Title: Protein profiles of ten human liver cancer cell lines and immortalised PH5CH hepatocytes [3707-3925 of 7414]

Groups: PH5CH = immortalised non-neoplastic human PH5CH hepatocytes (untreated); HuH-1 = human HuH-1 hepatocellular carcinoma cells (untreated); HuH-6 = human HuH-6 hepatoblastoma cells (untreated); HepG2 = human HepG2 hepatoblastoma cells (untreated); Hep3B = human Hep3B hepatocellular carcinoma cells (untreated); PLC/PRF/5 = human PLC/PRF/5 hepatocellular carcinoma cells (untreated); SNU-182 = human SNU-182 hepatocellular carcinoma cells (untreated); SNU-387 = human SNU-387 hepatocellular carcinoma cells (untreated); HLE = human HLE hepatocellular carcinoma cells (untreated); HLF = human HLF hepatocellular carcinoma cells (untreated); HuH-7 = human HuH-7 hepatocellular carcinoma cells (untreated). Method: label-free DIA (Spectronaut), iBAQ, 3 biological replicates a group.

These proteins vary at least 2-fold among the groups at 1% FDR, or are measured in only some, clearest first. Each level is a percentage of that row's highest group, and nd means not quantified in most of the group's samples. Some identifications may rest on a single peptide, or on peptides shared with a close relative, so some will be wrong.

gene name	name	PH5CH	HuH-1	HuH-6	HepG2	Hep3B	PLC/PRF/5	SNU-182	SNU-387	HLE	HLF	HuH-7
CLGN	Calmegin	28	44	nd	100	67	35	25	12	6	22	100
IRAK1	Interleukin-1 receptor-associated kinase 1	47	79	42	41	15	79	74	64	98	100	22
PTPN2	Tyrosine-protein phosphatase non-receptor type 2	100	59	63	45	36	87	99	30	64	65	96
PSME3IP1	PSME3-interacting protein	58	35	29	27	39	10	32	45	100	45	31
MFSD10	Major facilitator superfamily domain-containing protein 10	54	13	37	31	93	67	34	100	49	72	85
PIK3C2A	Phosphatidylinositol 4-phosphate 3-kinase C2 domain-containing subunit alpha	50	50	100	37	48	61	43	29	31	30	31
RPP40	Ribonuclease P protein subunit p40	42	100	56	70	36	47	35	22	82	76	26
SASS6	Spindle assembly abnormal protein 6 homolog	94	100	93	58	72	38	9	70	86	75	87
MLEC	Malectin	39	81	100	68	44	51	58	60	32	41	56
TAPBPL	Tapasin-related protein	nd	9	nd	5	nd	nd	nd	100	6	3	nd
SGCB	Beta-sarcoglycan	9	nd	5	nd	nd	nd	29	20	79	100	16
FMR1	Fragile X messenger ribonucleoprotein 1	86	84	38	70	35	38	50	100	86	94	78
RXRB	Retinoic acid receptor RXR-beta	100	80	23	61	100	67	60	85	79	86	56
GOLGA5	Golgin subfamily A member 5	27	26	25	38	18	73	59	100	21	15	38
TMED10	Transmembrane emp24 domain-containing protein 10	39	27	55	100	59	82	79	66	39	52	61
LIMK2	LIM domain kinase 2	22	nd	98	100	48	nd	27	nd	13	21	nd
NDUFB9	NADH dehydrogenase [ubiquinone] 1 beta subcomplex subunit 9	44	54	43	100	34	49	34	55	35	30	33
RPS27A	Ubiquitin-ribosomal protein eS31 fusion protein	26	64	70	70	25	100	48	8	61	67	22
SMURF1	E3 ubiquitin-protein ligase SMURF1	100	86	67	46	60	63	20	71	53	60	39
B4GALT7	Beta-1,4-galactosyltransferase 7	32	22	100	42	32	34	83	51	38	29	78
GLA	Alpha-galactosidase A	47	32	38	14	11	57	72	16	100	41	13
ACTR2	Actin-related protein 2	44	46	45	42	58	37	73	100	36	40	46
SYP	Synaptophysin	47	16	nd	nd	25	100	nd	52	63	71	24
ATG2B	Autophagy-related protein 2 homolog B	59	21	15	28	18	58	100	86	46	29	40
SUPV3L1	ATP-dependent RNA helicase SUPV3L1, mitochondrial	52	100	48	53	44	49	50	24	61	48	28
OGFRL1	Opioid growth factor receptor-like protein 1	13	nd	5	nd	6	15	76	100	28	20	12
METTL8	tRNA N(3)-cytidine methyltransferase METTL8, mitochondrial	25	41	75	100	49	29	24	9	27	25	33
ABCF2	ATP-binding cassette sub-family F member 2	95	84	71	34	55	100	56	56	64	63	59
MTFP1	Mitochondrial fission process protein 1	58	69	78	61	52	100	11	20	50	55	41
MYO9A	Unconventional myosin-IXa	62	nd	74	43	5	100	52	45	50	39	34
ZNF439	Zinc finger protein 439	28	82	43	100	59	24	39	27	95	86	62
STARD4	StAR-related lipid transfer protein 4	23	24	21	19	26	10	46	48	53	42	100
RABEPK	Rab9 effector protein with kelch motifs	48	71	68	100	31	50	47	27	63	54	46
NOL10	Nucleolar protein 10	47	99	45	100	38	77	85	40	81	81	37
VSIG10L	V-set and immunoglobulin domain-containing protein 10-like	nd	100	nd	12	nd	48	nd	nd	nd	nd	nd
PAXX	Protein PAXX	58	37	97	34	76	63	31	74	35	38	100
RAB3GAP1	Rab3 GTPase-activating protein catalytic subunit	16	8	10	12	22	20	27	100	8	11	18
RETSAT	All-trans-retinol 13,14-reductase	12	21	29	79	28	100	18	27	20	28	18
CASP8	Caspase-8	32	56	75	63	70	87	41	94	84	100	48
AHR	Aryl hydrocarbon receptor	51	64	37	38	80	66	43	100	13	29	29
DXO	Decapping and exoribonuclease protein	20	100	39	34	9	78	25	44	45	33	13
TBCB	Tubulin-folding cofactor B	58	49	33	29	51	62	47	73	100	90	42
ATXN7L3B	Ataxin-7-like protein 3B	41	39	25	32	100	17	36	18	26	32	41
ALDH8A1	2-aminomuconic semialdehyde dehydrogenase	13	100	nd	13	30	nd	nd	45	nd	nd	68
SIGMAR1	Sigma non-opioid intracellular receptor 1	22	100	55	35	28	82	nd	41	17	29	19
CEP78	Centrosomal protein of 78 kDa	25	21	100	27	48	18	16	54	38	37	79
MPP7	MAGUK p55 subfamily member 7	3	nd	7	100	17	6	11	nd	7	4	10
SLC30A7	Zinc transporter 7	24	54	41	55	27	52	52	100	31	40	34
PDHB	Pyruvate dehydrogenase E1 component subunit beta, mitochondrial	28	46	55	60	30	52	100	34	43	33	52
ZNRF2	E3 ubiquitin-protein ligase ZNRF2	37	28	13	17	48	24	23	100	33	25	43
NPM3	Nucleoplasmin-3	49	82	43	67	42	72	33	18	100	68	40
PCBD2	Pterin-4-alpha-carbinolamine dehydratase 2	24	48	37	76	37	25	25	100	24	21	9
ATG3	Ubiquitin-like-conjugating enzyme ATG3	72	42	38	28	50	43	58	100	54	48	56
FGD6	FYVE, RhoGEF and PH domain-containing protein 6	64	26	74	11	57	35	50	19	80	100	27
GOLGA7	Golgin subfamily A member 7	57	45	20	42	58	39	74	45	48	35	100
SLC2A2	Solute carrier family 2, facilitated glucose transporter member 2	nd	36	nd	97	6	100	nd	nd	nd	nd	nd
TMEM128	Transmembrane protein 128	21	72	53	77	14	100	60	2	40	51	39
LDHD	Probable D-lactate dehydrogenase, mitochondrial	nd	68	47	100	nd	nd	nd	nd	nd	4	nd
INHBE	Inhibin beta E chain	nd	nd	nd	25	100	nd	nd	nd	nd	nd	14
DNAJC19	Mitochondrial import inner membrane translocase subunit TIM14	46	99	79	95	100	26	80	36	49	45	66
EMC9	ER membrane protein complex subunit 9	32	17	nd	28	38	51	18	100	79	58	nd
CYBC1	Cytochrome b-245 chaperone 1	27	31	23	68	81	100	86	79	51	49	51
TSEN54	tRNA-splicing endonuclease subunit Sen54	45	94	65	86	100	86	86	24	94	89	78
METTL15	12S rRNA N(4)-cytidine methyltransferase METTL15	100	76	48	77	38	52	70	14	57	58	39
PHACTR4	Phosphatase and actin regulator 4	28	100	37	66	62	50	22	51	55	61	99
SMAP1	Stromal membrane-associated protein 1	32	61	56	35	49	100	50	61	66	65	70
MAPK8IP3	C-Jun-amino-terminal kinase-interacting protein 3	36	20	26	29	27	49	39	100	69	45	34
PCSK9	Proprotein convertase subtilisin/kexin type 9	5	18	nd	12	4	100	nd	nd	nd	nd	15
RPL7L1	Ribosomal protein uL30-like	53	68	63	100	41	52	39	32	84	81	38
LRRC40	Leucine-rich repeat-containing protein 40	42	47	48	34	47	100	53	82	85	69	62
TPD52L1	Tumor protein D53	23	83	45	nd	77	nd	81	100	nd	nd	nd
TRAPPC6B	Trafficking protein particle complex subunit 6B	34	56	33	100	47	63	53	27	20	25	34
SEMA7A	Semaphorin-7A	11	nd	100	40	26	nd	20	nd	17	12	nd
SETDB2	Histone-lysine N-methyltransferase SETDB2	40	74	56	100	72	55	31	3	46	72	5
LIMD1	LIM domain-containing protein 1	39	48	41	20	24	56	21	34	100	59	39
UBE2Z	Ubiquitin-conjugating enzyme E2 Z	56	49	58	35	25	61	42	81	100	84	31
RIMOC1	RAB7A-interacting MON1-CCZ1 complex subunit 1	36	31	45	33	39	41	100	41	25	31	63
MSH6	DNA mismatch repair protein Msh6	71	65	79	62	54	97	93	43	100	100	39
METTL2A	tRNA N(3)-cytidine methyltransferase METTL2A	59	69	85	38	62	100	29	37	74	81	25
TUBB	Tubulin beta chain	54	42	33	34	65	40	50	100	65	57	36
YLPM1	YLP motif-containing protein 1	100	55	63	81	81	28	91	69	67	58	84
PRMT9	Protein arginine N-methyltransferase 9	29	11	54	41	39	64	100	22	72	92	42
WNT5A	Protein Wnt-5a	6	9	nd	nd	nd	nd	100	nd	35	40	nd
COIL	Coilin	47	86	64	48	100	64	33	29	76	93	64
MYBBP1A	Myb-binding protein 1A	59	100	63	58	42	39	31	31	39	50	41
TAOK2	Serine/threonine-protein kinase TAO2	49	33	32	46	20	26	89	73	100	53	40
TRIM47	E3 ubiquitin-protein ligase TRIM47	25	35	15	92	36	13	13	100	91	11	5
ARID5B	AT-rich interactive domain-containing protein 5B	100	27	96	37	56	12	91	45	86	69	22
RHOT2	Mitochondrial Rho GTPase 2	61	54	36	100	56	55	32	61	62	62	55
ARL2	ADP-ribosylation factor-like protein 2	100	48	48	54	58	67	71	78	96	80	31
KIF1A	Kinesin-like protein KIF1A	2	nd	nd	10	nd	57	100	nd	9	nd	4
ANXA11	Annexin A11	64	96	83	36	67	88	46	100	96	75	50
RGS20	Regulator of G-protein signaling 20	nd	3	3	nd	nd	nd	18	nd	100	79	nd
SLC15A1	Solute carrier family 15 member 1	nd	8	nd	nd	8	100	nd	nd	nd	nd	nd
GSTZ1	Maleylacetoacetate isomerase	37	21	53	100	19	62	53	36	18	20	23
NACC2	Nucleus accumbens-associated protein 2	43	62	100	43	42	55	6	17	10	36	21
Q8IZM0	Putative CNGA1-overlapping antisense gene protein	13	25	100	44	36	nd	69	nd	nd	nd	79
PRICKLE2	Prickle-like protein 2	nd	nd	32	nd	13	10	43	32	100	40	7
ANKS4B	Ankyrin repeat and SAM domain-containing protein 4B	nd	100	16	11	10	79	nd	nd	nd	nd	32
CAMK2G	Calcium/calmodulin-dependent protein kinase type II subunit gamma	100	59	54	39	24	29	51	46	79	74	45
PPIL3	Peptidyl-prolyl cis-trans isomerase-like 3	67	42	55	91	79	37	64	100	49	58	53
COG8	Conserved oligomeric Golgi complex subunit 8	47	56	38	100	30	100	70	83	33	43	49
TTC7A	Tetratricopeptide repeat protein 7A	16	34	61	64	35	42	61	100	12	17	23
CRAT	Carnitine O-acetyltransferase	51	91	22	87	36	67	32	100	4	18	37
THUMPD3	tRNA (guanine(6)-N(2))-methyltransferase THUMP3	50	73	83	29	100	54	79	68	70	56	65
TARBP1	tRNA (guanosine(18)-2'-O)-methyltransferase TARBP1	24	28	18	19	29	100	12	19	9	17	9
KTN1	Kinectin	69	76	41	64	36	43	100	71	53	59	98
POLR3C	DNA-directed RNA polymerase III subunit RPC3	56	100	41	62	51	38	57	28	86	78	35
SPINDOC	Spindlin interactor and repressor of chromatin-binding protein	100	25	41	46	41	25	53	17	54	51	26
DERA	Deoxyribose-phosphate aldolase	37	36	26	73	90	100	31	45	40	62	41
IAH1	Isoamyl acetate-hydrolyzing esterase 1 homolog	32	38	nd	22	18	57	100	71	13	42	18
ZNF813	Zinc finger protein 813	16	82	100	32	37	19	28	nd	25	22	49
RNF114	E3 ubiquitin-protein ligase RNF114	40	67	100	69	42	35	48	30	75	81	64
RIF1	Telomere-associated protein RIF1	100	56	74	56	59	48	26	49	64	50	80
AGAP3	Arf-GAP with GTPase, ANK repeat and PH domain-containing protein 3	52	32	54	42	31	21	100	68	34	46	40
SYNGR1	Synaptogyrin-1	100	nd	nd	7	16	76	15	nd	31	14	22
ITPKC	Inositol-trisphosphate 3-kinase C	17	48	90	61	56	100	54	34	32	42	51
PPP1R7	Protein phosphatase 1 regulatory subunit 7	49	32	37	56	47	38	40	100	32	44	47
KCNMA1	Calcium-activated potassium channel subunit alpha-1	9	nd	nd	nd	nd	nd	nd	26	100	41	nd
NHSL1	NHS-like protein 1	15	100	54	99	72	54	50	10	10	12	74
MDC1	Mediator of DNA damage checkpoint protein 1	100	31	39	23	48	18	24	48	55	29	52
COA4	Cytochrome c oxidase assembly factor 4 homolog, mitochondrial	45	21	6	21	33	6	32	83	100	20	29
SRCAP	Helicase SRCAP	88	30	29	80	100	23	75	47	74	94	50
MBP	Myelin basic protein	26	nd	23	nd	37	100	41	35	nd	4	nd
ARL8A	ADP-ribosylation factor-like protein 8A	41	48	60	30	40	70	100	38	24	33	42
RAB4A	Ras-related protein Rab-4A	29	42	53	81	61	61	100	36	21	32	80
PBLD	Phenazine biosynthesis-like domain-containing protein	22	100	7	14	19	nd	61	nd	5	10	38
HECTD3	E3 ubiquitin-protein ligase HECTD3	75	74	52	40	61	49	25	100	71	85	63
GFM1	Elongation factor G, mitochondrial	90	100	88	86	73	89	57	56	21	41	58
TRIM14	Tripartite motif-containing protein 14	47	40	100	35	nd	30	4	50	11	10	40
RASA2	Ras GTPase-activating protein 2	32	32	70	23	19	29	36	100	nd	10	22
EIF1AD	Probable RNA-binding protein EIF1AD	100	65	44	43	56	18	40	43	69	54	24
ZNF592	Zinc finger protein 592	64	58	100	55	63	54	19	55	32	27	87
LRP5	Low-density lipoprotein receptor-related protein 5	13	11	24	22	71	11	29	76	10	nd	100
RDH13	Retinol dehydrogenase 13	36	100	63	97	95	60	99	51	33	33	40
NOSIP	Nitric oxide synthase-interacting protein	75	100	43	67	93	39	46	42	76	72	73
TMEM63A	Mechanosensitive cation channel TMEM63A	39	13	12	16	34	12	16	100	9	11	48
UQCC3	Ubiquinol-cytochrome-c reductase complex assembly factor 3	81	100	62	54	69	50	53	9	70	59	65
METTL16	RNA N(6)-adenosine-methyltransferase METTL16	85	99	100	72	88	61	20	45	50	76	76
PLCG2	1-phosphatidylinositol 4,5-bisphosphate phosphodiesterase gamma-2	12	48	18	nd	nd	100	25	nd	15	nd	18
DOHH	Deoxyhypusine hydroxylase	68	24	14	14	100	9	23	41	74	22	42
MLH1	DNA mismatch repair protein Mlh1	57	56	59	55	56	47	64	30	95	100	40
ABHD5	1-acylglycerol-3-phosphate O-acyltransferase ABHD5	32	74	44	27	10	43	nd	28	100	29	95
REL	Proto-oncogene c-Rel	19	28	26	19	45	100	28	19	23	27	52
TMEM35B	Transmembrane protein 35B	31	32	72	30	15	54	16	100	47	40	20
COX17	Cytochrome c oxidase copper chaperone	53	24	38	29	74	15	92	42	36	34	100
GPATCH4	G patch domain-containing protein 4	42	100	47	39	49	45	13	13	65	70	50
PPP1R11	E3 ubiquitin-protein ligase PPP1R11	72	56	25	49	100	74	33	77	94	95	38
ACE	Angiotensin-converting enzyme	nd	nd	nd	nd	nd	42	100	nd	nd	nd	3
LPIN1	Phosphatidate phosphatase LPIN1	61	25	8	8	10	18	34	100	55	31	35
UBFD1	Ubiquitin domain-containing protein UBFD1	36	20	30	100	33	22	24	41	32	35	33
RMDN3	Regulator of microtubule dynamics protein 3	50	100	35	53	38	45	47	77	35	25	39
ZNF670	Zinc finger protein 670	8	30	28	nd	22	15	nd	nd	nd	nd	100
RAF1	RAF proto-oncogene serine/threonine-protein kinase	75	73	71	30	79	67	66	100	70	58	79
TNFAIP8L1	Tumor necrosis factor alpha-induced protein 8-like protein 1	nd	7	nd	13	100	nd	nd	22	nd	nd	27
MPI	Mannose-6-phosphate isomerase	24	100	55	69	40	73	31	37	41	45	35
FERMT1	Fermitin family homolog 1	21	82	71	100	19	19	34	24	30	28	27
PEDS1	Plasmanylethanolamine desaturase 1	46	20	100	22	15	56	39	9	51	87	18
FOXRED1	FAD-dependent oxidoreductase domain-containing protein 1	39	65	61	100	53	63	73	44	30	35	52
SH3GLB2	Endophilin-B2	64	52	63	32	31	55	37	100	53	57	33
IREB2	Iron-responsive element-binding protein 2	10	100	48	21	82	61	13	7	15	21	21
PELO	Protein pelota homolog	66	100	73	54	32	80	84	65	87	81	94
GIT1	ARF GTPase-activating protein GIT1	56	43	36	46	35	88	71	100	92	96	51
CCDC88A	Girdin	77	56	15	52	39	55	64	100	96	90	93
CCAR2	Cell cycle and apoptosis regulator protein 2	62	29	38	75	82	56	30	58	100	65	79
EXOSC2	Exosome complex component RRP4	79	100	70	81	79	39	74	27	87	69	68
OGG1	N-glycosylase/DNA lyase	10	100	9	15	2	1	nd	2	4	17	nd
GSDMD	Gasdermin-D	100	71	46	73	63	42	nd	32	76	79	66
KLHL7	Kelch-like protein 7	65	33	54	15	47	17	43	50	100	69	49
RAB34	Ras-related protein Rab-34	85	nd	47	nd	100	51	53	99	47	85	37
CIC	Protein capicua homolog	72	44	15	53	53	37	58	100	56	45	84
ACTR6	Actin-related protein 6	20	100	24	26	28	68	14	36	26	20	33
SIPA1L1	Signal-induced proliferation-associated 1-like protein 1	31	35	53	32	42	38	100	20	5	19	61
C6orf89	Bombesin receptor-activated protein C6orf89	86	50	45	38	27	10	37	100	77	38	39
ATXN3	Ataxin-3	53	20	34	26	23	49	49	100	55	38	18
MBD1	Methyl-CpG-binding domain protein 1	14	5	28	16	16	6	100	31	11	11	13
BAZ2A	Bromodomain adjacent to zinc finger domain protein 2A	54	89	100	47	45	73	37	20	53	72	78
SERPINI1	Neuroserpin	nd	nd	100	17	64	nd	nd	nd	nd	nd	16
SIMC1	SUMO-interacting motif-containing protein 1	nd	nd	100	10	nd	nd	35	8	8	3	6
FBXW11	F-box/WD repeat-containing protein 11	100	44	50	34	71	24	66	29	86	85	34
CEBPA	CCAAT/enhancer-binding protein alpha	nd	88	34	67	100	22	nd	nd	nd	nd	97
GZF1	GDNF-inducible zinc finger protein 1	37	40	100	57	39	16	20	39	43	47	86
UIMC1	BRCA1-A complex subunit RAP80	51	78	100	62	30	73	18	67	92	70	85
DCPS	m7GpppX diphosphatase	26	46	32	46	23	100	42	43	61	36	34
EPHA5	Ephrin type-A receptor 5	50	25	35	28	42	25	74	77	100	70	89
UMPS	Uridine 5'-monophosphate synthase	54	77	68	77	85	53	100	41	34	35	61
COX15	Heme A synthase COX15	88	17	75	50	73	100	48	nd	66	67	29
RHOT1	Mitochondrial Rho GTPase 1	52	54	63	82	34	51	100	97	53	44	47
HMG20A	High mobility group protein 20A	47	38	44	34	41	28	100	32	19	24	41
RABL6	Rab-like protein 6	56	100	60	78	76	82	64	58	29	40	82
GANAB	Neutral alpha-glucosidase AB	36	41	49	37	69	100	60	42	41	42	97
HEATR1	HEAT repeat-containing protein 1	57	84	83	100	46	83	55	31	87	90	47
CARD16	Caspase recruitment domain-containing protein 16	7	nd	nd	nd	nd	nd	23	100	nd	nd	nd
SURF4	Surfeit locus protein 4	37	70	91	90	67	93	69	87	34	38	100
CAAP1	Caspase activity and apoptosis inhibitor 1	58	27	80	100	70	95	71	62	55	52	80
SCAMP4	Secretory carrier-associated membrane protein 4	72	75	26	53	100	54	52	95	44	47	87
FABP4	Fatty acid-binding protein, adipocyte	nd	nd	nd	19	nd	11	100	nd	nd	nd	nd
HSDL1	Inactive hydroxysteroid dehydrogenase-like protein 1	42	23	38	100	14	17	55	18	15	37	54
ZHX1	Zinc fingers and homeoboxes protein 1	74	100	9	16	78	26	48	15	22	29	90
DDOST	Dolichyl-diphosphooligosaccharide--protein glycosyltransferase 48 kDa subunit	37	50	85	91	66	100	66	92	43	46	80
GINS4	DNA replication complex GINS protein SLD5	100	27	24	25	22	15	19	19	78	39	42
RBM34	RNA-binding protein 34	76	88	81	54	73	99	100	29	81	86	49
UBXN4	UBX domain-containing protein 4	42	33	48	64	51	51	52	100	36	30	67
CHAF1B	Chromatin assembly factor 1 subunit B	100	63	78	45	94	69	28	46	73	96	62
RASSF8	Ras association domain-containing protein 8	55	nd	11	nd	31	nd	60	82	96	100	72
LIN7C	Protein lin-7 homolog C	84	58	71	36	46	18	100	85	57	41	62
NAA10	N-alpha-acetyltransferase 10	78	65	42	40	48	74	70	41	100	100	47
DMXL2	DmX-like protein 2	48	49	19	45	44	100	25	39	48	46	77
TBC1D12	TBC1 domain family member 12	29	100	19	nd	5	34	6	45	36	42	69
RCC2	Protein RCC2	66	60	100	65	87	58	91	39	61	57	57
KANK4	KN motif and ankyrin repeat domain-containing protein 4	nd	nd	6	99	20	nd	nd	nd	nd	nd	100
TMEM50B	Transmembrane protein 50B	34	23	12	48	22	100	31	28	34	74	31
KIF1C	Kinesin-like protein KIF1C	74	84	100	74	72	47	23	41	53	61	88
BICD1	Protein bicaudal D homolog 1	73	32	64	26	39	26	62	100	74	63	43
OGDH	2-oxoglutarate dehydrogenase complex component E1	61	74	55	55	54	57	91	100	33	56	23
CD40	Tumor necrosis factor receptor superfamily member 5	11	18	nd	9	5	100	nd	27	18	45	nd
STAM2	Signal transducing adapter molecule 2	33	17	19	20	29	26	19	100	52	24	36
SIAE	Sialate O-acetylesterase	25	46	92	100	6	50	56	53	14	19	28
ANKS3	Ankyrin repeat and SAM domain-containing protein 3	45	27	nd	nd	14	28	nd	8	100	96	35